Protein levels in human HUVEC-CS endothelial cells under normoxia or hypoxia, with or without ginsentide TP1

HUVEC-CS, an umbilical vein endothelial cell line, was grown for 24 h either in normal air or in severe hypoxia (below 0.1% oxygen), each with or without 20 µM ginsentide TP1. Ginsentide TP1 is a small, cysteine-rich, heat-stable microprotein from ginseng that has been reported to protect blood vessels. During the 24 h the cells were in medium containing heavy lysine and arginine, so that newly made proteins were labelled. The values here combine labelled and unlabelled forms and so reflect total protein, both old and new.

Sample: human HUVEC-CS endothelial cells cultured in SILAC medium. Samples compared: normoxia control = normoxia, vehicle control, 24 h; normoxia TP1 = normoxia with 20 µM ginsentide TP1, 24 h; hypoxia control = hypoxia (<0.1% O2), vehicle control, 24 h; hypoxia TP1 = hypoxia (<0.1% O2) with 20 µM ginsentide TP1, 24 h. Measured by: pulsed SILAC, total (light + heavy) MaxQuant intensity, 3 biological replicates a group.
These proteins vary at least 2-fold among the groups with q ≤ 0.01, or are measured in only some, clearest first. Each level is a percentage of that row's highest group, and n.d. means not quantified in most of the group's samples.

Laminin subunit gamma-1 (LAMC1) [P11047] [normoxia control = 100, normoxia TP1 = 77, hypoxia control = 27, hypoxia TP1 = 9]
Laminin subunit beta-1 (LAMB1) [P07942] [normoxia control = 100, normoxia TP1 = 66, hypoxia control = 21, hypoxia TP1 = 7]
Glycogenin-1 (GYG1) [P46976] [normoxia control = 72, normoxia TP1 = 100, hypoxia control = 8, hypoxia TP1 = 4]
Cell division cycle-associated protein 2 (CDCA2) [Q69YH5] [normoxia control = 100, normoxia TP1 = 100, hypoxia control = 18, hypoxia TP1 = 5]
Protein NDRG1 (NDRG1) [Q92597] [normoxia control = 17, normoxia TP1 = 10, hypoxia control = 54, hypoxia TP1 = 100]
Cytochrome c oxidase assembly factor 7 (COA7) [Q96BR5] [normoxia control = 100, normoxia TP1 = 57, hypoxia control = 23, hypoxia TP1 = 7]
Procollagen-lysine,2-oxoglutarate 5-dioxygenase 2 (PLOD2) [O00469] [normoxia control = 10, normoxia TP1 = 5, hypoxia control = 100, hypoxia TP1 = 19]
Ubiquitin-conjugating enzyme E2 C (UBE2C) [O00762] [normoxia control = 81, normoxia TP1 = 100, hypoxia control = 27, hypoxia TP1 = 12]
WD repeat-containing protein 46 (WDR46) [O15213] [normoxia control = 69, normoxia TP1 = 100, hypoxia control = 67, hypoxia TP1 = 7]
Collagen alpha-1(XVIII) chain (COL18A1) [P39060] [normoxia control = 14, normoxia TP1 = 22, hypoxia control = 74, hypoxia TP1 = 100]
Sequestosome-1 (SQSTM1) [Q13501] [normoxia control = 100, normoxia TP1 = 82, hypoxia control = 15, hypoxia TP1 = 29]
Hexokinase-2 (HK2) [P52789] [normoxia control = 21, normoxia TP1 = 21, hypoxia control = 70, hypoxia TP1 = 100]
Amyloid-beta precursor protein (APP) [P05067] [normoxia control = 100, normoxia TP1 = 90, hypoxia control = 50, hypoxia TP1 = 11]
TRPM8 channel-associated factor 1 (TCAF1) [Q9Y4C2] [normoxia control = 95, normoxia TP1 = 100, hypoxia control = 12, hypoxia TP1 = 10]
Squalene synthase (FDFT1) [P37268] [normoxia control = 82, normoxia TP1 = 100, hypoxia control = 32, hypoxia TP1 = 16]
Perilipin-2 (PLIN2) [Q99541] [normoxia control = 26, normoxia TP1 = 20, hypoxia control = 100, hypoxia TP1 = 85]
Agrin (AGRN) [O00468] [normoxia control = 32, normoxia TP1 = 19, hypoxia control = 58, hypoxia TP1 = 100]
Protein ECT2 (ECT2) [Q9H8V3] [normoxia control = 76, normoxia TP1 = 100, hypoxia control = 28, hypoxia TP1 = 15]
Serine/threonine-protein kinase PLK1 (PLK1) [P53350] [normoxia control = 82, normoxia TP1 = 100, hypoxia control = 24, hypoxia TP1 = 23]
Glycogen [starch] synthase, muscle (GYS1) [P13807] [normoxia control = 20, normoxia TP1 = 37, hypoxia control = 100, hypoxia TP1 = 97]
cAMP-dependent protein kinase type I-alpha regulatory subunit (PRKAR1A) [P10644] [normoxia control = 100, normoxia TP1 = 78, hypoxia control = 22, hypoxia TP1 = 31]
Lanosterol 14-alpha demethylase (CYP51A1) [Q16850] [normoxia control = 75, normoxia TP1 = 100, hypoxia control = 22, hypoxia TP1 = n.d.]
Hydroxymethylglutaryl-CoA synthase, cytoplasmic (HMGCS1) [Q01581] [normoxia control = 100, normoxia TP1 = 96, hypoxia control = 33, hypoxia TP1 = 23]
Uridine-cytidine kinase 2 (UCK2) [Q9BZX2] [normoxia control = 100, normoxia TP1 = 82, hypoxia control = 34, hypoxia TP1 = 25]
Phosphoenolpyruvate carboxykinase [GTP], mitochondrial (PCK2) [Q16822] [normoxia control = 36, normoxia TP1 = 30, hypoxia control = 82, hypoxia TP1 = 100]
ERO1-like protein alpha (ERO1A) [Q96HE7] [normoxia control = 39, normoxia TP1 = 29, hypoxia control = 70, hypoxia TP1 = 100]
Prolyl 4-hydroxylase subunit alpha-1 (P4HA1) [P13674] [normoxia control = 30, normoxia TP1 = 25, hypoxia control = 100, hypoxia TP1 = 70]
Smoothelin (SMTN) [P53814] [normoxia control = 100, normoxia TP1 = 83, hypoxia control = 37, hypoxia TP1 = 32]
DNA (cytosine-5)-methyltransferase 1 (DNMT1) [P26358] [normoxia control = 100, normoxia TP1 = 86, hypoxia control = 47, hypoxia TP1 = 30]
EH domain-containing protein 2 (EHD2) [Q9NZN4] [normoxia control = 40, normoxia TP1 = 34, hypoxia control = 100, hypoxia TP1 = 94]
Ribosomal L1 domain-containing protein 1 (RSL1D1) [O76021] [normoxia control = 100, normoxia TP1 = 100, hypoxia control = 84, hypoxia TP1 = 28]
Lon protease homolog, mitochondrial (LONP1) [P36776] [normoxia control = 27, normoxia TP1 = 31, hypoxia control = 84, hypoxia TP1 = 100]
Cytochrome c oxidase subunit 6B1 (COX6B1) [P14854] [normoxia control = 100, normoxia TP1 = 81, hypoxia control = 66, hypoxia TP1 = 35]
Heme oxygenase 1 (HMOX1) [P09601] [normoxia control = 100, normoxia TP1 = 77, hypoxia control = 73, hypoxia TP1 = 35]
Prolyl 4-hydroxylase subunit alpha-2 (P4HA2) [O15460] [normoxia control = 40, normoxia TP1 = 36, hypoxia control = 85, hypoxia TP1 = 100]
Guanine nucleotide-binding protein-like 3 (GNL3) [Q9BVP2] [normoxia control = 97, normoxia TP1 = 100, hypoxia control = 62, hypoxia TP1 = 40]
Ephrin type-A receptor 2 (EPHA2) [P29317] [normoxia control = 95, normoxia TP1 = 100, hypoxia control = 46, hypoxia TP1 = 52]
Anillin (ANLN) [Q9NQW6] [normoxia control = 100, normoxia TP1 = 100, hypoxia control = 43, hypoxia TP1 = 49]
Peptidyl-prolyl cis-trans isomerase FKBP10 (FKBP10) [Q96AY3] [normoxia control = 92, normoxia TP1 = 100, hypoxia control = 90, hypoxia TP1 = 45]
DNA topoisomerase 2-alpha (TOP2A) [P11388] [normoxia control = 100, normoxia TP1 = 92, hypoxia control = 48, hypoxia TP1 = 45]
PDZ and LIM domain protein 2 (PDLIM2) [Q96JY6] [normoxia control = 62, normoxia TP1 = 46, hypoxia control = 84, hypoxia TP1 = 100]

Proteins induced by hypoxia through HIF, including NDRG1, PLOD2, P4HA1, HK2, PLIN2, ERO1A and GYS1, are highest in the two hypoxic groups. Mitotic proteins such as PLK1, UBE2C, ECT2 and CDCA2, and sterol-synthesis enzymes such as HMGCS1, FDFT1 and CYP51A1, are highest under normoxia. This fits slower growth and reduced oxygen-dependent cholesterol synthesis in hypoxic cells.